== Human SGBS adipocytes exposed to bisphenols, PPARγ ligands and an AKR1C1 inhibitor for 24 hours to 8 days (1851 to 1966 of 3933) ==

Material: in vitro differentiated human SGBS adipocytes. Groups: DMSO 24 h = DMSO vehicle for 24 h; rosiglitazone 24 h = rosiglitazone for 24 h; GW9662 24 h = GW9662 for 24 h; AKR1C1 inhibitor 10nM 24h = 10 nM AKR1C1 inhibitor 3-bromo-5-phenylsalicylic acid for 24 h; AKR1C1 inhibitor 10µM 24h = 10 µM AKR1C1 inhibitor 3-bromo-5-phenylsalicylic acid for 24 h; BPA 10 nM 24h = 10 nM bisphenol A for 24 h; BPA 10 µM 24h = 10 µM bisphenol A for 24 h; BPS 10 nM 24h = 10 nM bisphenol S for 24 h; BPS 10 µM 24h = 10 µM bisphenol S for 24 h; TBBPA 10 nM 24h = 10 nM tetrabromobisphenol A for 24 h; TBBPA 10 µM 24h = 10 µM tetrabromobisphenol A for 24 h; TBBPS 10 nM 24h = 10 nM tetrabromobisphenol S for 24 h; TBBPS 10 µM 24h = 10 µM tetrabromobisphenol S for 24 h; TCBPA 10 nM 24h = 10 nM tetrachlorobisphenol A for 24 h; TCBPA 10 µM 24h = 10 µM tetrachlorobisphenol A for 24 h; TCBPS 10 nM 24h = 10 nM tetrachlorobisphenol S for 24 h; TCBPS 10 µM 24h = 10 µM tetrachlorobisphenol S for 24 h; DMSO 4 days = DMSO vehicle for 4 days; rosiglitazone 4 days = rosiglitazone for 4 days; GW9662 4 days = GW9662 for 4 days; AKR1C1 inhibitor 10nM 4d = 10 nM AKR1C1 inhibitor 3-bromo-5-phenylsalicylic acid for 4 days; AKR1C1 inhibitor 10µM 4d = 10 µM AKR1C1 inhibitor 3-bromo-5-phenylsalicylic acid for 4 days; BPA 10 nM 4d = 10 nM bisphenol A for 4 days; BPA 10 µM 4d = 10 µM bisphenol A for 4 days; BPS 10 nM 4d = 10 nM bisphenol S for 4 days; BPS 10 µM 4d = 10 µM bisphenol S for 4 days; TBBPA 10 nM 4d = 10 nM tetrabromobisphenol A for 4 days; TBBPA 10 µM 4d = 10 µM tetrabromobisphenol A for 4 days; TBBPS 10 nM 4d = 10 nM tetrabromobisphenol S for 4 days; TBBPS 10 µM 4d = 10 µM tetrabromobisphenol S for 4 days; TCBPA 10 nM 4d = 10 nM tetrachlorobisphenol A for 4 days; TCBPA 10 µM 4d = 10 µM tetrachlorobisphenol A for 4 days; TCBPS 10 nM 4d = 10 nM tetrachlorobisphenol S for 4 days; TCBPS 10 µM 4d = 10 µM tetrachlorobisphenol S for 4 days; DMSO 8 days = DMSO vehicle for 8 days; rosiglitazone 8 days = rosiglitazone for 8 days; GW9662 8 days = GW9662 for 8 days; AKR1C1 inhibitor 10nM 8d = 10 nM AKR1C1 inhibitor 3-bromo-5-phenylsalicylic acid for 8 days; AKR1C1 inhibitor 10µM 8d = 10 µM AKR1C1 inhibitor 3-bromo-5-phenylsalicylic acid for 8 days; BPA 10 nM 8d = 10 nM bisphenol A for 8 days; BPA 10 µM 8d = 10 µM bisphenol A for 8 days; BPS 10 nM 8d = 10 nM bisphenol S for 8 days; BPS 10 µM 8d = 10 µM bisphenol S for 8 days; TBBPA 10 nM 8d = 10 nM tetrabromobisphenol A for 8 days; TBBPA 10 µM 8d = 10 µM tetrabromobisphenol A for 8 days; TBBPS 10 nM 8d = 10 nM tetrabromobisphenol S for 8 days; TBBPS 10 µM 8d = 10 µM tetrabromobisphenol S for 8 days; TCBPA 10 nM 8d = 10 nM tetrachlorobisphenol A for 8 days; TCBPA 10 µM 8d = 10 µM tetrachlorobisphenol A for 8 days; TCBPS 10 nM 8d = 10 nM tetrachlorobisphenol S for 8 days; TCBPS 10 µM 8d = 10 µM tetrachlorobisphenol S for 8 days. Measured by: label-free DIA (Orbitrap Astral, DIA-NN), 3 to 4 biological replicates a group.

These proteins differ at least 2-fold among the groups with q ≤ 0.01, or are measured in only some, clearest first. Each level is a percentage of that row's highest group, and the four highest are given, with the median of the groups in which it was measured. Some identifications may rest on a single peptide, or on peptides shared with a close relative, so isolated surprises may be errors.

Band 4.1-like protein 3 (EPB41L3): TBBPA 10 µM 8d (100), TCBPA 10 µM 8d (83), TBBPA 10 µM 4d (77), rosiglitazone 24 h (73), median of 51 (61); Translocation protein SEC62 (SEC62): TCBPS 10 µM 8d (100), TBBPS 10 µM 8d (96), rosiglitazone 8 days (92), BPS 10 µM 8d (90), median of 51 (83); Immunoglobulin lambda-like polypeptide 5 (IGLL5): TCBPA 10 nM 4d (100), TCBPA 10 µM 4d (84), BPS 10 nM 4d (23), TBBPA 10 µM 4d (19), median of 10 (5); Vinexin (SORBS3): TBBPA 10 µM 8d (100), DMSO 8 days (93), GW9662 24 h (90), BPA 10 nM 8d (89), median of 51 (75); Protein HIRA (HIRA): AKR1C1 inhibitor 10µM 24h (100), TBBPS 10 µM 24h (90), AKR1C1 inhibitor 10nM 24h (87), TBBPS 10 µM 8d (79), median of 50 (52); PI-PLC X domain-containing protein 1 (PLCXD1): AKR1C1 inhibitor 10nM 24h (100), AKR1C1 inhibitor 10µM 24h (89), TCBPS 10 µM 4d (77), BPS 10 nM 24h (75), median of 51 (49); Protein ERGIC-53 (LMAN1): TBBPA 10 µM 8d (100), TCBPA 10 µM 8d (74), rosiglitazone 24 h (70), TBBPA 10 µM 4d (69), median of 51 (59); Small ribosomal subunit protein uS9m (MRPS9): TCBPS 10 µM 8d (100), TBBPS 10 µM 8d (99), rosiglitazone 8 days (97), TBBPS 10 µM 4d (97), median of 51 (86); Transcription factor SOX-9 (SOX9): TCBPA 10 nM 8d (100), TBBPS 10 µM 8d (92), DMSO 8 days (89), BPS 10 µM 8d (89), median of 50 (65); Hormone-sensitive lipase (LIPE): TBBPA 10 µM 24h (100), TBBPS 10 µM 24h (99), TCBPS 10 µM 24h (99), BPS 10 µM 24h (98), median of 51 (80); Actin, alpha skeletal muscle (ACTA1): AKR1C1 inhibitor 10nM 24h (100), BPA 10 nM 24h (97), TCBPA 10 nM 24h (89), BPA 10 µM 24h (87), median of 51 (60); BRCA2 and CDKN1A-interacting protein (BCCIP): rosiglitazone 8 days (100), rosiglitazone 24 h (98), rosiglitazone 4 days (90), TCBPS 10 µM 24h (85), median of 51 (63); Ras-related protein Rab-33A (RAB33A): TBBPA 10 µM 8d (100), DMSO 4 days (34), TCBPA 10 µM 8d (29), TCBPA 10 µM 24h (23), median of 21 (14); Peroxisomal bifunctional enzyme (EHHADH): TBBPS 10 µM 8d (100), rosiglitazone 8 days (96), TCBPS 10 µM 8d (96), TBBPS 10 µM 4d (77), median of 51 (59); Solute carrier family 53 member 1 (XPR1): TBBPS 10 nM 24h (100), TBBPA 10 nM 4d (99), BPS 10 nM 4d (97), TCBPS 10 nM 24h (96), median of 51 (82); Caveolin-1 (CAV1): BPA 10 nM 8d (100), DMSO 8 days (95), AKR1C1 inhibitor 10nM 8d (94), BPS 10 nM 8d (94), median of 51 (73); Rho GTPase-activating protein 7 (DLC1): TBBPA 10 µM 8d (100), TCBPA 10 µM 8d (84), TBBPA 10 µM 4d (76), TCBPA 10 µM 4d (72), median of 51 (44); Apoptosis regulator BAX (BAX): TBBPA 10 µM 8d (100), TCBPA 10 µM 8d (81), TCBPA 10 µM 4d (78), BPA 10 nM 8d (70), median of 51 (60); Syntaxin-6 (STX6): TBBPA 10 µM 8d (100), TCBPA 10 µM 8d (68), rosiglitazone 4 days (68), rosiglitazone 8 days (66), median of 51 (53); Protein NipSnap homolog 3A (NIPSNAP3A): TBBPA 10 µM 8d (100), TCBPA 10 µM 8d (83), TBBPA 10 µM 4d (76), BPA 10 µM 8d (74), median of 51 (62).
Dolichyl-diphosphooligosaccharide--protein glycosyltransferase subunit TMEM258 (TMEM258): TBBPA 10 µM 8d (100), TCBPA 10 µM 4d (95), TCBPA 10 µM 8d (91), BPS 10 nM 8d (87), median of 51 (54); Sideroflexin-1 (SFXN1): TBBPA 10 µM 8d (100), TCBPA 10 µM 8d (68), TBBPA 10 µM 4d (65), BPS 10 nM 8d (64), median of 51 (57); Optic atrophy 3 protein (OPA3): BPS 10 µM 8d (100), GW9662 8 days (98), AKR1C1 inhibitor 10nM 8d (94), rosiglitazone 8 days (93), median of 51 (67); 1-phosphatidylinositol 4,5-bisphosphate phosphodiesterase delta-3 (PLCD3): TBBPA 10 µM 8d (100), BPA 10 nM 8d (90), BPA 10 µM 8d (83), AKR1C1 inhibitor 10nM 8d (80), median of 51 (64); Coiled-coil domain-containing protein 90B, mitochondrial (CCDC90B): TBBPA 10 µM 8d (100), DMSO 4 days (68), TCBPA 10 µM 4d (65), TCBPA 10 µM 8d (65), median of 51 (33); Vacuolar fusion protein MON1 homolog B (MON1B): TBBPA 10 µM 8d (100), TCBPA 10 µM 8d (84), TCBPA 10 µM 4d (74), BPA 10 nM 8d (71), median of 51 (57); Exonuclease 3'-5' domain-containing protein 2 (EXD2): rosiglitazone 4 days (100), TCBPS 10 µM 4d (99), BPA 10 µM 24h (99), rosiglitazone 8 days (96), median of 51 (87); Serine dehydratase-like (SDSL): TBBPA 10 µM 8d (100), TCBPA 10 µM 8d (91), TBBPA 10 µM 4d (76), TCBPA 10 µM 4d (72), median of 51 (59); BolA-like protein 2 (BOLA2): BPA 10 µM 24h (100), TCBPA 10 µM 24h (86), TBBPA 10 nM 24h (81), TBBPA 10 µM 24h (78), median of 51 (51); Nucleolar protein 6 (NOL6): AKR1C1 inhibitor 10nM 24h (100), AKR1C1 inhibitor 10µM 24h (99), rosiglitazone 24 h (90), TBBPA 10 µM 24h (85), median of 51 (58); Dystroglycan 1 (DAG1): DMSO 8 days (100), BPA 10 nM 8d (94), BPA 10 µM 8d (93), TBBPA 10 nM 8d (91), median of 51 (74); Conserved oligomeric Golgi complex subunit 2 (COG2): TBBPA 10 µM 8d (100), TCBPA 10 µM 8d (81), TBBPA 10 µM 4d (77), TCBPA 10 µM 4d (66), median of 51 (54); Transmembrane protein 205 (TMEM205): TBBPA 10 µM 8d (100), TCBPA 10 µM 8d (81), AKR1C1 inhibitor 10µM 8d (77), TBBPA 10 µM 4d (75), median of 51 (63); Procathepsin L (CTSL): TBBPA 10 µM 8d (100), TCBPA 10 µM 8d (65), BPA 10 µM 4d (57), BPA 10 nM 4d (55), median of 51 (45); Transmembrane emp24 domain-containing protein 4 (TMED4): TBBPA 10 µM 8d (100), TBBPA 10 µM 4d (79), rosiglitazone 4 days (79), TCBPA 10 nM 24h (76), median of 51 (68); STARD3 N-terminal-like protein (STARD3NL): TBBPA 10 µM 8d (100), TCBPA 10 µM 8d (70), DMSO 24 h (68), BPA 10 µM 8d (66), median of 51 (50); Serine-protein kinase ATM (ATM): BPS 10 nM 8d (100), BPA 10 nM 8d (100), TBBPA 10 nM 8d (97), TBBPS 10 nM 8d (96), median of 51 (78); Large ribosomal subunit protein uL1m (MRPL1): rosiglitazone 4 days (100), TCBPS 10 nM 24h (98), TBBPS 10 µM 4d (96), TBBPS 10 µM 24h (95), median of 51 (84); Huntingtin-interacting protein 1 (HIP1): DMSO 8 days (100), BPA 10 µM 8d (94), BPA 10 nM 8d (94), AKR1C1 inhibitor 10nM 8d (90), median of 51 (66); Oncostatin-M-specific receptor subunit beta (OSMR): BPA 10 µM 8d (100), BPA 10 nM 8d (97), AKR1C1 inhibitor 10nM 8d (90), TCBPA 10 nM 8d (87), median of 51 (72).
Protein TANC2 (TANC2): TBBPS 10 µM 8d (100), rosiglitazone 8 days (100), TCBPS 10 µM 8d (96), rosiglitazone 4 days (94), median of 51 (70); E3 ubiquitin-protein ligase SMURF2 (SMURF2): TBBPA 10 µM 8d (100), TCBPA 10 µM 8d (83), TCBPA 10 µM 4d (66), TBBPA 10 µM 4d (63), median of 51 (45); TOM1-like protein 2 (TOM1L2): rosiglitazone 24 h (100), DMSO 24 h (96), rosiglitazone 4 days (92), GW9662 24 h (90), median of 51 (79); Prostaglandin reductase 2 (PTGR2): AKR1C1 inhibitor 10nM 8d (100), TBBPA 10 nM 8d (100), TBBPS 10 nM 8d (99), AKR1C1 inhibitor 10µM 8d (96), median of 51 (73); Serine/threonine-protein kinase 26 (STK26): TCBPS 10 µM 24h (100), rosiglitazone 24 h (97), BPA 10 µM 24h (88), TCBPA 10 nM 24h (88), median of 51 (68); UDP-N-acetylhexosamine pyrophosphorylase-like protein 1 (UAP1L1): TBBPA 10 µM 8d (100), TCBPA 10 µM 8d (94), TBBPS 10 nM 8d (92), TBBPA 10 nM 8d (90), median of 51 (66); Translocon-associated protein subunit alpha (SSR1): TBBPA 10 µM 8d (100), TBBPA 10 µM 4d (98), TCBPA 10 µM 4d (86), TCBPS 10 µM 24h (85), median of 51 (70); Perilipin-3 (PLIN3): DMSO 4 days (100), GW9662 4 days (97), BPS 10 µM 24h (94), BPA 10 nM 4d (94), median of 51 (75); [F-actin]-monooxygenase MICAL2 (MICAL2): AKR1C1 inhibitor 10nM 24h (100), rosiglitazone 24 h (99), TBBPA 10 µM 8d (98), TCBPA 10 µM 24h (96), median of 51 (72); Mitochondrial adenyl nucleotide antiporter SLC25A24 (SLC25A24): TBBPA 10 µM 8d (100), TCBPA 10 µM 8d (90), BPA 10 nM 8d (84), BPS 10 nM 8d (84), median of 51 (71); ADP-ribosylation factor 6 (ARF6): TBBPA 10 µM 8d (100), TCBPA 10 µM 8d (83), BPA 10 nM 8d (80), DMSO 8 days (78), median of 51 (60); Cysteine-rich and transmembrane domain-containing protein 1 (CYSTM1): DMSO 24 h (100), rosiglitazone 8 days (96), BPA 10 nM 24h (92), rosiglitazone 24 h (88), median of 51 (56); Glutathione S-transferase theta-2 (GSTT2/GSTT2B): BPA 10 µM 8d (100), BPS 10 µM 8d (100), TBBPA 10 nM 8d (94), TCBPS 10 nM 8d (93), median of 51 (66); Coiled-coil domain-containing protein 124 (CCDC124): DMSO 24 h (100), rosiglitazone 24 h (99), GW9662 24 h (90), AKR1C1 inhibitor 10nM 24h (84), median of 51 (71); 5-azacytidine-induced protein 2 (AZI2): rosiglitazone 24 h (100), TCBPS 10 µM 4d (89), DMSO 24 h (88), GW9662 24 h (87), median of 51 (73); Peroxisomal 2,4-dienoyl-CoA reductase [(3E)-enoyl-CoA-producing] (DECR2): TBBPS 10 µM 8d (100), TCBPS 10 µM 8d (93), AKR1C1 inhibitor 10µM 8d (79), BPA 10 µM 8d (78), median of 51 (63); Receptor tyrosine-protein kinase erbB-2 (ERBB2): TCBPA 10 nM 8d (100), BPA 10 nM 8d (99), BPS 10 nM 8d (98), DMSO 8 days (97), median of 51 (77); Required for meiotic nuclear division protein 1 homolog (RMND1): rosiglitazone 8 days (100), TBBPA 10 µM 8d (98), TBBPS 10 µM 8d (94), TCBPS 10 µM 8d (91), median of 51 (71); All-trans-retinol 13,14-reductase (RETSAT): TBBPS 10 µM 4d (100), TBBPS 10 µM 8d (97), rosiglitazone 8 days (94), rosiglitazone 4 days (92), median of 51 (73); SLIT-ROBO Rho GTPase-activating protein 2 (SRGAP2): TCBPA 10 µM 8d (100), TBBPA 10 µM 8d (97), TCBPA 10 µM 4d (88), TBBPA 10 µM 4d (83), median of 51 (65).
Agrin (AGRN): AKR1C1 inhibitor 10nM 24h (100), AKR1C1 inhibitor 10µM 24h (100), BPA 10 nM 24h (96), BPS 10 nM 8d (91), median of 51 (74); Laminin subunit gamma-1 (LAMC1): TBBPS 10 nM 24h (100), TCBPS 10 nM 24h (99), BPA 10 nM 24h (98), TCBPA 10 µM 24h (98), median of 51 (84); Dephospho-CoA kinase domain-containing protein (DCAKD): TCBPS 10 µM 8d (100), TBBPS 10 µM 8d (97), TBBPS 10 µM 4d (84), TCBPA 10 µM 8d (79), median of 51 (56); Glycylpeptide N-tetradecanoyltransferase 2 (NMT2): TBBPA 10 µM 8d (100), TCBPA 10 µM 8d (96), TBBPA 10 µM 4d (75), rosiglitazone 24 h (69), median of 51 (57); Lon protease homolog 2, peroxisomal (LONP2): TCBPS 10 µM 8d (100), TBBPS 10 µM 8d (96), TCBPS 10 µM 4d (96), TBBPS 10 µM 4d (95), median of 51 (80); Dolichyl pyrophosphate Man9GlcNAc2 alpha-1,3-glucosyltransferase (ALG6): rosiglitazone 8 days (100), AKR1C1 inhibitor 10nM 8d (94), TCBPS 10 nM 8d (91), TCBPS 10 µM 8d (90), median of 51 (76); SPARC (SPARC): TCBPA 10 nM 4d (100), BPA 10 nM 24h (98), BPA 10 nM 4d (94), DMSO 4 days (87), median of 51 (60); Prolyl 4-hydroxylase subunit alpha-2 (P4HA2): AKR1C1 inhibitor 10nM 24h (100), GW9662 24 h (98), DMSO 24 h (97), BPA 10 nM 24h (96), median of 51 (85); Anthrax toxin receptor 2 (ANTXR2): BPA 10 µM 8d (100), AKR1C1 inhibitor 10nM 8d (99), BPA 10 nM 8d (98), TCBPA 10 nM 8d (93), median of 51 (71); 3-hydroxyisobutyrate dehydrogenase, mitochondrial (HIBADH): TBBPS 10 µM 8d (100), TCBPS 10 µM 8d (80), TBBPS 10 µM 4d (79), rosiglitazone 8 days (79), median of 51 (64); NADH dehydrogenase [ubiquinone] 1 alpha subcomplex subunit 9, mitochondrial (NDUFA9): rosiglitazone 8 days (100), TCBPS 10 nM 24h (99), GW9662 24 h (97), DMSO 24 h (97), median of 51 (86); DDRGK domain-containing protein 1 (DDRGK1): TBBPA 10 µM 8d (100), TBBPA 10 µM 4d (82), TCBPA 10 µM 8d (76), TCBPA 10 µM 4d (72), median of 51 (54); All-trans-retinol dehydrogenase [NAD(+)] ADH1B (ADH1B): TBBPS 10 nM 8d (100), TCBPS 10 nM 8d (93), DMSO 8 days (90), TCBPS 10 nM 4d (86), median of 51 (67); Transmembrane protein 43 (TMEM43): DMSO 8 days (100), BPA 10 µM 8d (96), BPA 10 nM 8d (93), BPS 10 nM 8d (92), median of 51 (71); Small ribosomal subunit protein mS35 (MRPS35): rosiglitazone 8 days (100), rosiglitazone 4 days (96), TBBPS 10 µM 4d (89), TBBPS 10 µM 8d (89), median of 51 (81); Electron transfer flavoprotein-ubiquinone oxidoreductase, mitochondrial (ETFDH): rosiglitazone 8 days (100), TCBPS 10 µM 8d (86), rosiglitazone 4 days (81), TBBPS 10 µM 8d (79), median of 51 (61); Protein disulfide-isomerase (P4HB): TBBPA 10 µM 8d (100), GW9662 24 h (84), BPA 10 nM 24h (84), GW9662 4 days (80), median of 51 (56); TSC22 domain family protein 1 (TSC22D1): TBBPA 10 µM 4d (100), DMSO 4 days (80), BPA 10 nM 24h (80), TCBPS 10 µM 4d (70), median of 50 (47); V-type proton ATPase 116 kDa subunit a 1 (ATP6V0A1): TBBPA 10 µM 8d (100), AKR1C1 inhibitor 10µM 24h (88), AKR1C1 inhibitor 10nM 24h (86), BPA 10 µM 8d (74), median of 51 (61); 3-mercaptopyruvate sulfurtransferase (MPST): rosiglitazone 8 days (100), DMSO 24 h (99), GW9662 24 h (93), BPA 10 nM 24h (91), median of 51 (80).
Cullin-7 (CUL7): TBBPS 10 nM 4d (100), DMSO 24 h (97), rosiglitazone 24 h (97), TCBPS 10 µM 24h (96), median of 51 (90); Eukaryotic translation initiation factor 5A-1 (EIF5A): TBBPS 10 µM 24h (100), BPA 10 nM 24h (96), BPA 10 µM 24h (91), BPS 10 nM 24h (89), median of 51 (76); SPRY domain-containing protein 7 (SPRYD7): TCBPA 10 µM 8d (100), TBBPA 10 µM 4d (94), rosiglitazone 24 h (88), TBBPA 10 µM 24h (87), median of 51 (66); Vasodilator-stimulated phosphoprotein (VASP): AKR1C1 inhibitor 10nM 24h (100), BPA 10 nM 24h (99), TBBPA 10 nM 24h (98), TBBPA 10 µM 8d (97), median of 51 (83); Inactive rhomboid protein 1 (RHBDF1): TBBPA 10 µM 8d (100), BPA 10 nM 8d (94), TCBPS 10 nM 8d (89), BPS 10 nM 8d (88), median of 51 (71); Tubulin epsilon chain (TUBE1): TBBPA 10 µM 8d (100), TCBPA 10 µM 4d (62), TCBPA 10 µM 8d (60), TCBPA 10 nM 24h (56), median of 50 (30); Protein diaphanous homolog 2 (DIAPH2): BPA 10 nM 8d (100), DMSO 8 days (99), AKR1C1 inhibitor 10nM 8d (97), BPA 10 µM 8d (93), median of 51 (71); Methionine-R-sulfoxide reductase B3 (MSRB3): TCBPS 10 µM 4d (100), BPS 10 nM 4d (95), TCBPS 10 nM 4d (93), BPS 10 µM 4d (91), median of 51 (60); Proline dehydrogenase 1, mitochondrial (PRODH): TCBPA 10 µM 8d (100), TCBPA 10 nM 8d (100), BPA 10 µM 8d (98), TBBPS 10 nM 4d (94), median of 48 (51); NF-kappa-B inhibitor-interacting Ras-like protein 1 (NKIRAS1): BPS 10 µM 8d (100), TCBPA 10 nM 8d (99), AKR1C1 inhibitor 10nM 8d (98), TCBPS 10 µM 8d (95), median of 51 (69); Gamma-enolase (ENO2): TBBPA 10 µM 8d (100), BPA 10 nM 24h (67), TBBPA 10 µM 4d (65), DMSO 24 h (62), median of 51 (51); Protein disulfide-isomerase TMX3 (TMX3): TBBPA 10 µM 8d (100), TCBPA 10 µM 8d (73), TBBPA 10 µM 4d (67), TCBPA 10 µM 4d (65), median of 51 (55); Platelet endothelial cell adhesion molecule (PECAM1): rosiglitazone 8 days (100), TBBPS 10 µM 4d (89), TBBPS 10 µM 8d (80), rosiglitazone 4 days (75), median of 51 (39); Collectin-12 (COLEC12): TBBPS 10 nM 8d (100), TCBPS 10 nM 8d (86), BPA 10 µM 8d (83), DMSO 8 days (70), median of 50 (38); Vesicle transport protein SFT2A (SFT2D1): DMSO 24 h (100), rosiglitazone 24 h (90), TCBPS 10 nM 24h (85), BPA 10 nM 24h (80), median of 51 (58); Thioredoxin-dependent peroxide reductase, mitochondrial (PRDX3): TBBPS 10 µM 8d (100), TBBPA 10 µM 8d (82), BPS 10 nM 8d (80), BPA 10 µM 24h (79), median of 51 (55); Selenide, water dikinase 1 (SEPHS1): BPA 10 nM 24h (100), BPA 10 µM 24h (98), BPS 10 nM 24h (98), TCBPA 10 nM 24h (98), median of 51 (74); Receptor expression-enhancing protein 3 (REEP3): DMSO 24 h (100), DMSO 8 days (92), BPS 10 µM 8d (89), rosiglitazone 8 days (89), median of 51 (73); Cytochrome b-c1 complex subunit 7 (UQCRB): TCBPS 10 µM 4d (100), TBBPS 10 µM 4d (99), TBBPS 10 µM 8d (98), TCBPS 10 µM 8d (91), median of 51 (69); Proteolipid protein 2 (PLP2): TBBPA 10 µM 8d (100), TBBPA 10 µM 4d (77), AKR1C1 inhibitor 10nM 8d (72), TCBPA 10 µM 4d (62), median of 51 (42).
Plexin-A4 (PLXNA4): AKR1C1 inhibitor 10µM 8d (100), AKR1C1 inhibitor 10nM 8d (98), GW9662 8 days (89), AKR1C1 inhibitor 10µM 4d (82), median of 51 (55); Dimethyladenosine transferase 2, mitochondrial (TFB2M): rosiglitazone 8 days (100), TBBPS 10 µM 8d (82), AKR1C1 inhibitor 10µM 8d (80), rosiglitazone 4 days (77), median of 51 (55); THO complex subunit 7 (THOC7): AKR1C1 inhibitor 10nM 24h (100), AKR1C1 inhibitor 10µM 24h (97), DMSO 24 h (77), TCBPS 10 µM 24h (53), median of 51 (33); Prefoldin subunit 6 (PFDN6): AKR1C1 inhibitor 10µM 24h (100), BPS 10 µM 24h (99), TBBPS 10 µM 24h (97), TCBPS 10 µM 24h (97), median of 51 (49); Lysine-specific histone demethylase 1A (KDM1A): rosiglitazone 24 h (100), TBBPS 10 µM 4d (99), TBBPA 10 µM 24h (97), TBBPS 10 µM 24h (97), median of 51 (86); Androgen-induced gene 1 protein (AIG1): rosiglitazone 8 days (100), TCBPS 10 µM 8d (89), BPA 10 µM 24h (89), TBBPA 10 nM 24h (86), median of 51 (65); Dehydrodolichyl diphosphate synthase complex subunit DHDDS (DHDDS): TBBPS 10 µM 4d (100), TCBPA 10 nM 24h (96), TBBPS 10 µM 8d (94), AKR1C1 inhibitor 10µM 24h (93), median of 51 (67); Eukaryotic elongation factor 2 kinase (EEF2K): TCBPA 10 nM 4d (100), BPA 10 nM 4d (97), BPS 10 nM 8d (97), BPS 10 nM 4d (97), median of 51 (71); Sugar transporter SWEET1 (SLC50A1): TBBPA 10 µM 8d (100), TBBPA 10 µM 4d (76), TCBPA 10 µM 8d (72), TCBPA 10 µM 24h (70), median of 51 (48); Formin-like protein 2 (FMNL2): BPS 10 nM 8d (100), BPS 10 µM 8d (94), DMSO 8 days (91), rosiglitazone 8 days (90), median of 51 (70); Sterile alpha motif domain-containing protein 9-like (SAMD9L): TBBPA 10 µM 8d (100), TCBPA 10 µM 8d (97), DMSO 8 days (89), BPA 10 nM 8d (86), median of 51 (68); Cytotoxic granule associated RNA binding protein TIA1 (TIA1): rosiglitazone 24 h (100), DMSO 24 h (97), DMSO 8 days (86), GW9662 24 h (86), median of 51 (65); GH3 domain-containing protein (GHDC): AKR1C1 inhibitor 10nM 8d (100), AKR1C1 inhibitor 10µM 8d (96), BPA 10 µM 8d (94), TCBPS 10 µM 8d (84), median of 51 (63); Testican-1 (SPOCK1): BPA 10 µM 8d (100), rosiglitazone 8 days (97), BPS 10 µM 8d (91), TCBPA 10 nM 8d (91), median of 51 (72); N-acetylgalactosaminyltransferase 7 (GALNT7): TBBPA 10 µM 8d (100), TCBPA 10 µM 8d (90), TCBPA 10 µM 4d (65), TBBPA 10 µM 4d (63), median of 51 (42); Acyl-coenzyme A thioesterase 1 (ACOT1): TBBPS 10 µM 8d (100), TCBPS 10 µM 8d (96), TBBPS 10 µM 4d (95), TCBPS 10 µM 4d (84), median of 51 (67).